Protein profiles of human BE(2)-C and SH-SY5Y neuroblastoma cells with and without metabolite adjuvants [1-197 of 1977]

Two human neuroblastoma cell lines, MYCN-amplified BE(2)-C and SH-SY5Y, were grown in a physiologic, plasma-like medium (HPLM) and then cultured for one day with or without added metabolite adjuvants. Whole cell pellets were digested and measured by data-independent acquisition. The study asks whether shifting the cells' metabolic state changes how readily they take up extracellular vesicles, which they enter largely by endocytosis.

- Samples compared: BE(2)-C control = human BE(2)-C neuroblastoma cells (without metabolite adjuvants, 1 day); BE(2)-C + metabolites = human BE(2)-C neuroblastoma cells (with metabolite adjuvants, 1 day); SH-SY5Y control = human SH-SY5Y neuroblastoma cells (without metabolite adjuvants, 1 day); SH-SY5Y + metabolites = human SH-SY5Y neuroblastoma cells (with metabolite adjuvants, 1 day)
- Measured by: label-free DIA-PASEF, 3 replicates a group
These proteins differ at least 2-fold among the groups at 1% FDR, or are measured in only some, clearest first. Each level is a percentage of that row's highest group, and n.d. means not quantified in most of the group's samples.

- LDHA: BE(2)-C control = 2, BE(2)-C + metabolites = 2, SH-SY5Y control = 89, SH-SY5Y + metabolites = 100
- FABP6: BE(2)-C control = 97, BE(2)-C + metabolites = 100, SH-SY5Y control = 3, SH-SY5Y + metabolites = 3
- PRPH: BE(2)-C control = 97, BE(2)-C + metabolites = 100, SH-SY5Y control = 1, SH-SY5Y + metabolites = 2
- ASS1: BE(2)-C control = 100, BE(2)-C + metabolites = 97, SH-SY5Y control = 2, SH-SY5Y + metabolites = 2
- DPYSL4: BE(2)-C control = 8, BE(2)-C + metabolites = 7, SH-SY5Y control = 100, SH-SY5Y + metabolites = 96
- PODXL: BE(2)-C control = 5, BE(2)-C + metabolites = 3, SH-SY5Y control = 100, SH-SY5Y + metabolites = 75
- GSDME: BE(2)-C control = 4, BE(2)-C + metabolites = 5, SH-SY5Y control = 100, SH-SY5Y + metabolites = 95
- SCARB1: BE(2)-C control = 89, BE(2)-C + metabolites = 100, SH-SY5Y control = 7, SH-SY5Y + metabolites = 8
- TGM2: BE(2)-C control = 6, BE(2)-C + metabolites = 6, SH-SY5Y control = 100, SH-SY5Y + metabolites = 93
- L1CAM: BE(2)-C control = 100, BE(2)-C + metabolites = 95, SH-SY5Y control = 7, SH-SY5Y + metabolites = 10
- CHGA: BE(2)-C control = 97, BE(2)-C + metabolites = 100, SH-SY5Y control = 10, SH-SY5Y + metabolites = 7
- RASA4: BE(2)-C control = 2, BE(2)-C + metabolites = 3, SH-SY5Y control = 59, SH-SY5Y + metabolites = 100
- POGLUT3: BE(2)-C control = 6, BE(2)-C + metabolites = 5, SH-SY5Y control = 92, SH-SY5Y + metabolites = 100
- SLC7A5: BE(2)-C control = 100, BE(2)-C + metabolites = 92, SH-SY5Y control = 8, SH-SY5Y + metabolites = 10
- SYT1: BE(2)-C control = 92, BE(2)-C + metabolites = 100, SH-SY5Y control = 10, SH-SY5Y + metabolites = 9
- LRRC58: BE(2)-C control = 61, BE(2)-C + metabolites = 100, SH-SY5Y control = 4, SH-SY5Y + metabolites = 84
- ENG: BE(2)-C control = 3, BE(2)-C + metabolites = 2, SH-SY5Y control = 46, SH-SY5Y + metabolites = 100
- ICAM2: BE(2)-C control = 99, BE(2)-C + metabolites = 100, SH-SY5Y control = n.d., SH-SY5Y + metabolites = 4
- ANXA4: BE(2)-C control = 10, BE(2)-C + metabolites = 9, SH-SY5Y control = 100, SH-SY5Y + metabolites = 83
- ITGA2: BE(2)-C control = 1, BE(2)-C + metabolites = 2, SH-SY5Y control = 70, SH-SY5Y + metabolites = 100
- NFKB2: BE(2)-C control = 7, BE(2)-C + metabolites = 7, SH-SY5Y control = 97, SH-SY5Y + metabolites = 100
- IGFBP7: BE(2)-C control = 88, BE(2)-C + metabolites = 100, SH-SY5Y control = 6, SH-SY5Y + metabolites = 11
- TNC: BE(2)-C control = 3, BE(2)-C + metabolites = 3, SH-SY5Y control = 55, SH-SY5Y + metabolites = 100
- ITM2B: BE(2)-C control = 65, BE(2)-C + metabolites = 100, SH-SY5Y control = 7, SH-SY5Y + metabolites = 14
- SORBS2: BE(2)-C control = 100, BE(2)-C + metabolites = 87, SH-SY5Y control = n.d., SH-SY5Y + metabolites = 4
- ALDH1L2: BE(2)-C control = 99, BE(2)-C + metabolites = 100, SH-SY5Y control = 9, SH-SY5Y + metabolites = 10
- ISOC1: BE(2)-C control = 11, BE(2)-C + metabolites = 12, SH-SY5Y control = 87, SH-SY5Y + metabolites = 100
- SMARCD3: BE(2)-C control = 3, BE(2)-C + metabolites = 5, SH-SY5Y control = 88, SH-SY5Y + metabolites = 100
- MRC2: BE(2)-C control = 8, BE(2)-C + metabolites = 9, SH-SY5Y control = 85, SH-SY5Y + metabolites = 100
- VIM: BE(2)-C control = 13, BE(2)-C + metabolites = 12, SH-SY5Y control = 95, SH-SY5Y + metabolites = 100
- PRKCA: BE(2)-C control = 13, BE(2)-C + metabolites = 12, SH-SY5Y control = 100, SH-SY5Y + metabolites = 88
- AK5: BE(2)-C control = 8, BE(2)-C + metabolites = 8, SH-SY5Y control = 67, SH-SY5Y + metabolites = 100
- CHGB: BE(2)-C control = 100, BE(2)-C + metabolites = 94, SH-SY5Y control = 8, SH-SY5Y + metabolites = 10
- CNN2: BE(2)-C control = 11, BE(2)-C + metabolites = 11, SH-SY5Y control = 94, SH-SY5Y + metabolites = 100
- FUCA1: BE(2)-C control = 7, BE(2)-C + metabolites = 7, SH-SY5Y control = 100, SH-SY5Y + metabolites = 92
- NPC2: BE(2)-C control = n.d., BE(2)-C + metabolites = 5, SH-SY5Y control = 74, SH-SY5Y + metabolites = 100
- SELENOH: BE(2)-C control = 9, BE(2)-C + metabolites = 8, SH-SY5Y control = 100, SH-SY5Y + metabolites = 86
- CSRP1: BE(2)-C control = 10, BE(2)-C + metabolites = 9, SH-SY5Y control = 100, SH-SY5Y + metabolites = 95
- AHNAK: BE(2)-C control = 13, BE(2)-C + metabolites = 11, SH-SY5Y control = 79, SH-SY5Y + metabolites = 100
- CYGB: BE(2)-C control = 100, BE(2)-C + metabolites = 96, SH-SY5Y control = 13, SH-SY5Y + metabolites = 13
- SH3PXD2B: BE(2)-C control = 11, BE(2)-C + metabolites = 12, SH-SY5Y control = 90, SH-SY5Y + metabolites = 100
- MYO1C: BE(2)-C control = 15, BE(2)-C + metabolites = 13, SH-SY5Y control = 85, SH-SY5Y + metabolites = 100
- CAMK4: BE(2)-C control = 96, BE(2)-C + metabolites = 100, SH-SY5Y control = 15, SH-SY5Y + metabolites = 16
- RAB32: BE(2)-C control = n.d., BE(2)-C + metabolites = 3, SH-SY5Y control = 84, SH-SY5Y + metabolites = 100
- MAOA: BE(2)-C control = 13, BE(2)-C + metabolites = 13, SH-SY5Y control = 100, SH-SY5Y + metabolites = 96
- PLGRKT: BE(2)-C control = 9, BE(2)-C + metabolites = 7, SH-SY5Y control = 100, SH-SY5Y + metabolites = 98
- DECR1: BE(2)-C control = 100, BE(2)-C + metabolites = 93, SH-SY5Y control = 19, SH-SY5Y + metabolites = 13
- LMCD1: BE(2)-C control = 9, BE(2)-C + metabolites = 10, SH-SY5Y control = 83, SH-SY5Y + metabolites = 100
- KCTD12: BE(2)-C control = 13, BE(2)-C + metabolites = 16, SH-SY5Y control = 46, SH-SY5Y + metabolites = 100
- ACE: BE(2)-C control = 100, BE(2)-C + metabolites = 83, SH-SY5Y control = 14, SH-SY5Y + metabolites = 12
- SLC3A2: BE(2)-C control = 100, BE(2)-C + metabolites = 93, SH-SY5Y control = 12, SH-SY5Y + metabolites = 12
- DDAH2: BE(2)-C control = 14, BE(2)-C + metabolites = 12, SH-SY5Y control = 100, SH-SY5Y + metabolites = 82
- PCK2: BE(2)-C control = 100, BE(2)-C + metabolites = 93, SH-SY5Y control = 16, SH-SY5Y + metabolites = 16
- LGALS3: BE(2)-C control = 13, BE(2)-C + metabolites = 17, SH-SY5Y control = 100, SH-SY5Y + metabolites = 98
- CSRP2: BE(2)-C control = 10, BE(2)-C + metabolites = 10, SH-SY5Y control = 100, SH-SY5Y + metabolites = 95
- STOM: BE(2)-C control = 72, BE(2)-C + metabolites = 100, SH-SY5Y control = 12, SH-SY5Y + metabolites = 18
- LIN28B: BE(2)-C control = 100, BE(2)-C + metabolites = 91, SH-SY5Y control = 8, SH-SY5Y + metabolites = 6
- CALD1: BE(2)-C control = 15, BE(2)-C + metabolites = 13, SH-SY5Y control = 62, SH-SY5Y + metabolites = 100
- H6PD: BE(2)-C control = 14, BE(2)-C + metabolites = 14, SH-SY5Y control = 100, SH-SY5Y + metabolites = 98
- SARS1: BE(2)-C control = 96, BE(2)-C + metabolites = 100, SH-SY5Y control = 18, SH-SY5Y + metabolites = 18
- TNS3: BE(2)-C control = 10, BE(2)-C + metabolites = n.d., SH-SY5Y control = 65, SH-SY5Y + metabolites = 100
- CRABP2: BE(2)-C control = 14, BE(2)-C + metabolites = 17, SH-SY5Y control = 100, SH-SY5Y + metabolites = 87
- CKMT1A: BE(2)-C control = 100, BE(2)-C + metabolites = 93, SH-SY5Y control = 26, SH-SY5Y + metabolites = 18
- ATP1B3: BE(2)-C control = 100, BE(2)-C + metabolites = 95, SH-SY5Y control = 14, SH-SY5Y + metabolites = 21
- RAB38: BE(2)-C control = 12, BE(2)-C + metabolites = 11, SH-SY5Y control = 85, SH-SY5Y + metabolites = 100
- P4HA2: BE(2)-C control = 14, BE(2)-C + metabolites = 15, SH-SY5Y control = 62, SH-SY5Y + metabolites = 100
- SOD2: BE(2)-C control = 13, BE(2)-C + metabolites = 13, SH-SY5Y control = 100, SH-SY5Y + metabolites = 81
- BGN: BE(2)-C control = 72, BE(2)-C + metabolites = 100, SH-SY5Y control = 8, SH-SY5Y + metabolites = 12
- ACO2: BE(2)-C control = 100, BE(2)-C + metabolites = 91, SH-SY5Y control = 19, SH-SY5Y + metabolites = 16
- RRAS: BE(2)-C control = 10, BE(2)-C + metabolites = 6, SH-SY5Y control = 75, SH-SY5Y + metabolites = 100
- TPBG: BE(2)-C control = 14, BE(2)-C + metabolites = 10, SH-SY5Y control = 96, SH-SY5Y + metabolites = 100
- PRNP: BE(2)-C control = 85, BE(2)-C + metabolites = 100, SH-SY5Y control = 8, SH-SY5Y + metabolites = 11
- APP: BE(2)-C control = 75, BE(2)-C + metabolites = 100, SH-SY5Y control = 16, SH-SY5Y + metabolites = 32
- LGALS1: BE(2)-C control = 19, BE(2)-C + metabolites = 17, SH-SY5Y control = 100, SH-SY5Y + metabolites = 86
- PTGR1: BE(2)-C control = 9, BE(2)-C + metabolites = 12, SH-SY5Y control = 100, SH-SY5Y + metabolites = 85
- CHRNA3: BE(2)-C control = 97, BE(2)-C + metabolites = 100, SH-SY5Y control = 11, SH-SY5Y + metabolites = 14
- MSN: BE(2)-C control = 15, BE(2)-C + metabolites = 19, SH-SY5Y control = 100, SH-SY5Y + metabolites = 98
- CPLX2: BE(2)-C control = 96, BE(2)-C + metabolites = 100, SH-SY5Y control = 15, SH-SY5Y + metabolites = 7
- SYNGR1: BE(2)-C control = 100, BE(2)-C + metabolites = 95, SH-SY5Y control = 14, SH-SY5Y + metabolites = 16
- NES: BE(2)-C control = 22, BE(2)-C + metabolites = 18, SH-SY5Y control = 79, SH-SY5Y + metabolites = 100
- STBD1: BE(2)-C control = 10, BE(2)-C + metabolites = n.d., SH-SY5Y control = 38, SH-SY5Y + metabolites = 100
- ALK: BE(2)-C control = 7, BE(2)-C + metabolites = 12, SH-SY5Y control = 100, SH-SY5Y + metabolites = 55
- RAB13: BE(2)-C control = 20, BE(2)-C + metabolites = 19, SH-SY5Y control = 84, SH-SY5Y + metabolites = 100
- SH3BP2: BE(2)-C control = 100, BE(2)-C + metabolites = 73, SH-SY5Y control = 18, SH-SY5Y + metabolites = 10
- MARS2: BE(2)-C control = 100, BE(2)-C + metabolites = 89, SH-SY5Y control = 18, SH-SY5Y + metabolites = 16
- ECI2: BE(2)-C control = 8, BE(2)-C + metabolites = 11, SH-SY5Y control = 100, SH-SY5Y + metabolites = 81
- TPM1: BE(2)-C control = 16, BE(2)-C + metabolites = 15, SH-SY5Y control = 59, SH-SY5Y + metabolites = 100
- RFK: BE(2)-C control = 86, BE(2)-C + metabolites = 100, SH-SY5Y control = 14, SH-SY5Y + metabolites = 18
- PRAME: BE(2)-C control = 13, BE(2)-C + metabolites = 13, SH-SY5Y control = 59, SH-SY5Y + metabolites = 100
- TCEAL6: BE(2)-C control = 13, BE(2)-C + metabolites = 20, SH-SY5Y control = 100, SH-SY5Y + metabolites = 73
- ANTXR1: BE(2)-C control = 16, BE(2)-C + metabolites = 17, SH-SY5Y control = 57, SH-SY5Y + metabolites = 100
- OSBPL3: BE(2)-C control = 100, BE(2)-C + metabolites = 92, SH-SY5Y control = 16, SH-SY5Y + metabolites = 18
- HMGCS1: BE(2)-C control = 94, BE(2)-C + metabolites = 100, SH-SY5Y control = 17, SH-SY5Y + metabolites = 24
- EPDR1: BE(2)-C control = 16, BE(2)-C + metabolites = 14, SH-SY5Y control = 77, SH-SY5Y + metabolites = 100
- TPD52: BE(2)-C control = 100, BE(2)-C + metabolites = 92, SH-SY5Y control = 27, SH-SY5Y + metabolites = 16
- GCA: BE(2)-C control = 11, BE(2)-C + metabolites = 11, SH-SY5Y control = 100, SH-SY5Y + metabolites = 94
- METAP2: BE(2)-C control = 94, BE(2)-C + metabolites = 100, SH-SY5Y control = 18, SH-SY5Y + metabolites = 23
- SLC38A1: BE(2)-C control = 77, BE(2)-C + metabolites = 100, SH-SY5Y control = 10, SH-SY5Y + metabolites = 15
- NHSL2: BE(2)-C control = 97, BE(2)-C + metabolites = 100, SH-SY5Y control = 18, SH-SY5Y + metabolites = 21
- PSAT1: BE(2)-C control = 97, BE(2)-C + metabolites = 100, SH-SY5Y control = 22, SH-SY5Y + metabolites = 19
- STRA6: BE(2)-C control = 100, BE(2)-C + metabolites = 81, SH-SY5Y control = 17, SH-SY5Y + metabolites = 18
- DOCK1: BE(2)-C control = 16, BE(2)-C + metabolites = 17, SH-SY5Y control = 93, SH-SY5Y + metabolites = 100
- PALLD: BE(2)-C control = 19, BE(2)-C + metabolites = 19, SH-SY5Y control = 71, SH-SY5Y + metabolites = 100
- HMGCR: BE(2)-C control = 67, BE(2)-C + metabolites = 100, SH-SY5Y control = 11, SH-SY5Y + metabolites = 19
- ATAT1: BE(2)-C control = 19, BE(2)-C + metabolites = 15, SH-SY5Y control = 88, SH-SY5Y + metabolites = 100
- PGAM2: BE(2)-C control = 88, BE(2)-C + metabolites = 100, SH-SY5Y control = 22, SH-SY5Y + metabolites = 15
- FN1: BE(2)-C control = 10, BE(2)-C + metabolites = 10, SH-SY5Y control = 14, SH-SY5Y + metabolites = 100
- QDPR: BE(2)-C control = 100, BE(2)-C + metabolites = 94, SH-SY5Y control = 27, SH-SY5Y + metabolites = 22
- CD59: BE(2)-C control = 15, BE(2)-C + metabolites = 14, SH-SY5Y control = 87, SH-SY5Y + metabolites = 100
- MYO6: BE(2)-C control = 10, BE(2)-C + metabolites = 10, SH-SY5Y control = 91, SH-SY5Y + metabolites = 100
- RIPK2: BE(2)-C control = 14, BE(2)-C + metabolites = 10, SH-SY5Y control = 96, SH-SY5Y + metabolites = 100
- OSTF1: BE(2)-C control = 77, BE(2)-C + metabolites = 100, SH-SY5Y control = 5, SH-SY5Y + metabolites = 8
- ARHGAP1: BE(2)-C control = 21, BE(2)-C + metabolites = 20, SH-SY5Y control = 87, SH-SY5Y + metabolites = 100
- TMT1A: BE(2)-C control = 86, BE(2)-C + metabolites = 100, SH-SY5Y control = 22, SH-SY5Y + metabolites = 24
- SEPTIN10: BE(2)-C control = 15, BE(2)-C + metabolites = 18, SH-SY5Y control = 75, SH-SY5Y + metabolites = 100
- SQLE: BE(2)-C control = 77, BE(2)-C + metabolites = 100, SH-SY5Y control = 17, SH-SY5Y + metabolites = 29
- CD9: BE(2)-C control = 82, BE(2)-C + metabolites = 100, SH-SY5Y control = 17, SH-SY5Y + metabolites = 22
- RDH10: BE(2)-C control = 14, BE(2)-C + metabolites = 17, SH-SY5Y control = 70, SH-SY5Y + metabolites = 100
- BASP1: BE(2)-C control = 100, BE(2)-C + metabolites = 83, SH-SY5Y control = 28, SH-SY5Y + metabolites = 10
- SLC31A1: BE(2)-C control = 94, BE(2)-C + metabolites = 100, SH-SY5Y control = 9, SH-SY5Y + metabolites = 15
- OPTN: BE(2)-C control = 14, BE(2)-C + metabolites = 15, SH-SY5Y control = 100, SH-SY5Y + metabolites = 82
- SLC16A1: BE(2)-C control = 100, BE(2)-C + metabolites = 83, SH-SY5Y control = 19, SH-SY5Y + metabolites = 30
- GPX1: BE(2)-C control = 26, BE(2)-C + metabolites = 21, SH-SY5Y control = 100, SH-SY5Y + metabolites = 84
- NSG1: BE(2)-C control = 57, BE(2)-C + metabolites = 100, SH-SY5Y control = 10, SH-SY5Y + metabolites = 12
- HSPA9: BE(2)-C control = 100, BE(2)-C + metabolites = 90, SH-SY5Y control = 28, SH-SY5Y + metabolites = 20
- HIP1R: BE(2)-C control = 18, BE(2)-C + metabolites = 18, SH-SY5Y control = 95, SH-SY5Y + metabolites = 100
- ETHE1: BE(2)-C control = 22, BE(2)-C + metabolites = 20, SH-SY5Y control = 100, SH-SY5Y + metabolites = 66
- MYH10: BE(2)-C control = 25, BE(2)-C + metabolites = 23, SH-SY5Y control = 95, SH-SY5Y + metabolites = 100
- ETFB: BE(2)-C control = 100, BE(2)-C + metabolites = 92, SH-SY5Y control = 27, SH-SY5Y + metabolites = 20
- PLIN2: BE(2)-C control = 20, BE(2)-C + metabolites = 29, SH-SY5Y control = 48, SH-SY5Y + metabolites = 100
- PBXIP1: BE(2)-C control = 22, BE(2)-C + metabolites = 18, SH-SY5Y control = 100, SH-SY5Y + metabolites = 95
- SYT2: BE(2)-C control = 87, BE(2)-C + metabolites = 100, SH-SY5Y control = 13, SH-SY5Y + metabolites = 15
- GNAO1: BE(2)-C control = 98, BE(2)-C + metabolites = 100, SH-SY5Y control = 25, SH-SY5Y + metabolites = 20
- OGDHL: BE(2)-C control = 100, BE(2)-C + metabolites = 90, SH-SY5Y control = 27, SH-SY5Y + metabolites = 22
- GPX4: BE(2)-C control = 24, BE(2)-C + metabolites = 22, SH-SY5Y control = 89, SH-SY5Y + metabolites = 100
- ABCG1: BE(2)-C control = 82, BE(2)-C + metabolites = 100, SH-SY5Y control = n.d., SH-SY5Y + metabolites = 10
- S100A11: BE(2)-C control = 100, BE(2)-C + metabolites = 77, SH-SY5Y control = 39, SH-SY5Y + metabolites = 15
- LAMP5: BE(2)-C control = 88, BE(2)-C + metabolites = 100, SH-SY5Y control = 30, SH-SY5Y + metabolites = 19
- ITM2C: BE(2)-C control = 67, BE(2)-C + metabolites = 100, SH-SY5Y control = 18, SH-SY5Y + metabolites = 29
- FDXR: BE(2)-C control = 25, BE(2)-C + metabolites = 24, SH-SY5Y control = 100, SH-SY5Y + metabolites = 88
- NT5E: BE(2)-C control = 100, BE(2)-C + metabolites = 92, SH-SY5Y control = 22, SH-SY5Y + metabolites = 29
- DPP6: BE(2)-C control = 89, BE(2)-C + metabolites = 100, SH-SY5Y control = 22, SH-SY5Y + metabolites = 20
- FABP5: BE(2)-C control = 99, BE(2)-C + metabolites = 100, SH-SY5Y control = 23, SH-SY5Y + metabolites = 18
- SLC29A1: BE(2)-C control = 95, BE(2)-C + metabolites = 100, SH-SY5Y control = 21, SH-SY5Y + metabolites = 30
- NDUFAF2: BE(2)-C control = 96, BE(2)-C + metabolites = 100, SH-SY5Y control = 22, SH-SY5Y + metabolites = 21
- MAP2K6: BE(2)-C control = 19, BE(2)-C + metabolites = 24, SH-SY5Y control = 100, SH-SY5Y + metabolites = 90
- NEFL: BE(2)-C control = 99, BE(2)-C + metabolites = 100, SH-SY5Y control = 41, SH-SY5Y + metabolites = 23
- ARVCF: BE(2)-C control = 100, BE(2)-C + metabolites = 92, SH-SY5Y control = 23, SH-SY5Y + metabolites = 24
- TBC1D4: BE(2)-C control = 95, BE(2)-C + metabolites = 100, SH-SY5Y control = 27, SH-SY5Y + metabolites = 24
- PGM1: BE(2)-C control = 22, BE(2)-C + metabolites = 24, SH-SY5Y control = 99, SH-SY5Y + metabolites = 100
- TRIP10: BE(2)-C control = 18, BE(2)-C + metabolites = 21, SH-SY5Y control = 84, SH-SY5Y + metabolites = 100
- LRP1: BE(2)-C control = 22, BE(2)-C + metabolites = 22, SH-SY5Y control = 92, SH-SY5Y + metabolites = 100
- MB21D2: BE(2)-C control = 15, BE(2)-C + metabolites = 11, SH-SY5Y control = 58, SH-SY5Y + metabolites = 100
- AKR1C2: BE(2)-C control = 77, BE(2)-C + metabolites = 100, SH-SY5Y control = 19, SH-SY5Y + metabolites = 31
- SLC1A5: BE(2)-C control = 100, BE(2)-C + metabolites = 85, SH-SY5Y control = 20, SH-SY5Y + metabolites = 40
- CKMT2: BE(2)-C control = 100, BE(2)-C + metabolites = 93, SH-SY5Y control = 26, SH-SY5Y + metabolites = 18
- CDC42EP1: BE(2)-C control = n.d., BE(2)-C + metabolites = 5, SH-SY5Y control = 65, SH-SY5Y + metabolites = 100
- FYN: BE(2)-C control = 100, BE(2)-C + metabolites = 89, SH-SY5Y control = 20, SH-SY5Y + metabolites = 15
- SLC18A1: BE(2)-C control = 87, BE(2)-C + metabolites = 100, SH-SY5Y control = 16, SH-SY5Y + metabolites = 9
- GDAP1L1: BE(2)-C control = 100, BE(2)-C + metabolites = 99, SH-SY5Y control = 28, SH-SY5Y + metabolites = 25
- BCAT1: BE(2)-C control = 100, BE(2)-C + metabolites = 90, SH-SY5Y control = 24, SH-SY5Y + metabolites = 27
- EGFR: BE(2)-C control = 89, BE(2)-C + metabolites = 100, SH-SY5Y control = 23, SH-SY5Y + metabolites = 36
- NEFM: BE(2)-C control = 100, BE(2)-C + metabolites = 100, SH-SY5Y control = 33, SH-SY5Y + metabolites = 21
- CD63: BE(2)-C control = 85, BE(2)-C + metabolites = 100, SH-SY5Y control = 19, SH-SY5Y + metabolites = 32
- PFKP: BE(2)-C control = 29, BE(2)-C + metabolites = 25, SH-SY5Y control = 100, SH-SY5Y + metabolites = 98
- ABCA3: BE(2)-C control = 80, BE(2)-C + metabolites = 100, SH-SY5Y control = 19, SH-SY5Y + metabolites = 22
- RAI14: BE(2)-C control = 11, BE(2)-C + metabolites = 8, SH-SY5Y control = 92, SH-SY5Y + metabolites = 100
- GAMT: BE(2)-C control = 23, BE(2)-C + metabolites = 25, SH-SY5Y control = 100, SH-SY5Y + metabolites = 97
- STMN3: BE(2)-C control = 78, BE(2)-C + metabolites = 100, SH-SY5Y control = 17, SH-SY5Y + metabolites = 26
- GALE: BE(2)-C control = 22, BE(2)-C + metabolites = 21, SH-SY5Y control = 87, SH-SY5Y + metabolites = 100
- PON2: BE(2)-C control = 20, BE(2)-C + metabolites = 21, SH-SY5Y control = 100, SH-SY5Y + metabolites = 91
- MBOAT7: BE(2)-C control = 19, BE(2)-C + metabolites = 19, SH-SY5Y control = 74, SH-SY5Y + metabolites = 100
- TRAP1: BE(2)-C control = 100, BE(2)-C + metabolites = 97, SH-SY5Y control = 29, SH-SY5Y + metabolites = 24
- CYB561: BE(2)-C control = 100, BE(2)-C + metabolites = 81, SH-SY5Y control = 14, SH-SY5Y + metabolites = 21
- RHOB: BE(2)-C control = 100, BE(2)-C + metabolites = 93, SH-SY5Y control = 28, SH-SY5Y + metabolites = 16
- UGP2: BE(2)-C control = 27, BE(2)-C + metabolites = 25, SH-SY5Y control = 100, SH-SY5Y + metabolites = 77
- PLIN3: BE(2)-C control = 26, BE(2)-C + metabolites = 27, SH-SY5Y control = 96, SH-SY5Y + metabolites = 100
- HEBP2: BE(2)-C control = 100, BE(2)-C + metabolites = 98, SH-SY5Y control = 22, SH-SY5Y + metabolites = 22
- AK6: BE(2)-C control = 97, BE(2)-C + metabolites = 100, SH-SY5Y control = 23, SH-SY5Y + metabolites = 27
- FNDC3A: BE(2)-C control = 100, BE(2)-C + metabolites = 91, SH-SY5Y control = 25, SH-SY5Y + metabolites = 27
- PDK1: BE(2)-C control = 28, BE(2)-C + metabolites = 21, SH-SY5Y control = 100, SH-SY5Y + metabolites = 77
- PALM: BE(2)-C control = 22, BE(2)-C + metabolites = 23, SH-SY5Y control = 100, SH-SY5Y + metabolites = 96
- MCAT: BE(2)-C control = 100, BE(2)-C + metabolites = 99, SH-SY5Y control = 30, SH-SY5Y + metabolites = 23
- SLC6A6: BE(2)-C control = 61, BE(2)-C + metabolites = 100, SH-SY5Y control = 9, SH-SY5Y + metabolites = 28
- SPPL2B: BE(2)-C control = 100, BE(2)-C + metabolites = 100, SH-SY5Y control = 18, SH-SY5Y + metabolites = 19
- APOBEC3C: BE(2)-C control = 97, BE(2)-C + metabolites = 100, SH-SY5Y control = 27, SH-SY5Y + metabolites = 21
- ITGA5: BE(2)-C control = 15, BE(2)-C + metabolites = 14, SH-SY5Y control = 79, SH-SY5Y + metabolites = 100
- ACAT1: BE(2)-C control = 100, BE(2)-C + metabolites = 94, SH-SY5Y control = 34, SH-SY5Y + metabolites = 25
- DNAJA3: BE(2)-C control = 100, BE(2)-C + metabolites = 94, SH-SY5Y control = 25, SH-SY5Y + metabolites = 22
- DDC: BE(2)-C control = 98, BE(2)-C + metabolites = 100, SH-SY5Y control = 23, SH-SY5Y + metabolites = 27
- ETFA: BE(2)-C control = 100, BE(2)-C + metabolites = 94, SH-SY5Y control = 30, SH-SY5Y + metabolites = 24
- XPNPEP3: BE(2)-C control = 100, BE(2)-C + metabolites = 83, SH-SY5Y control = 27, SH-SY5Y + metabolites = 23
- PREPL: BE(2)-C control = 100, BE(2)-C + metabolites = 98, SH-SY5Y control = 30, SH-SY5Y + metabolites = 28
- BDH1: BE(2)-C control = 100, BE(2)-C + metabolites = 94, SH-SY5Y control = 41, SH-SY5Y + metabolites = 24
- ATP1A1: BE(2)-C control = 92, BE(2)-C + metabolites = 100, SH-SY5Y control = 24, SH-SY5Y + metabolites = 39
- GALM: BE(2)-C control = 23, BE(2)-C + metabolites = 25, SH-SY5Y control = 100, SH-SY5Y + metabolites = 98
- RMDN3: BE(2)-C control = 100, BE(2)-C + metabolites = 95, SH-SY5Y control = 27, SH-SY5Y + metabolites = 26

The largest differences separate the two cell lines, not the adjuvant treatment. BE(2)-C cells carry more neuronal and neuroendocrine proteins such as peripherin, chromogranin-A, synaptotagmin-1 and L1CAM, along with argininosuccinate synthase and the amino acid transporter SLC7A5. SH-SY5Y cells are richer in vimentin, transglutaminase 2, podocalyxin, tenascin and endoglin, and LDHA is largely confined to them. The study does not name the metabolites in the adjuvant mix.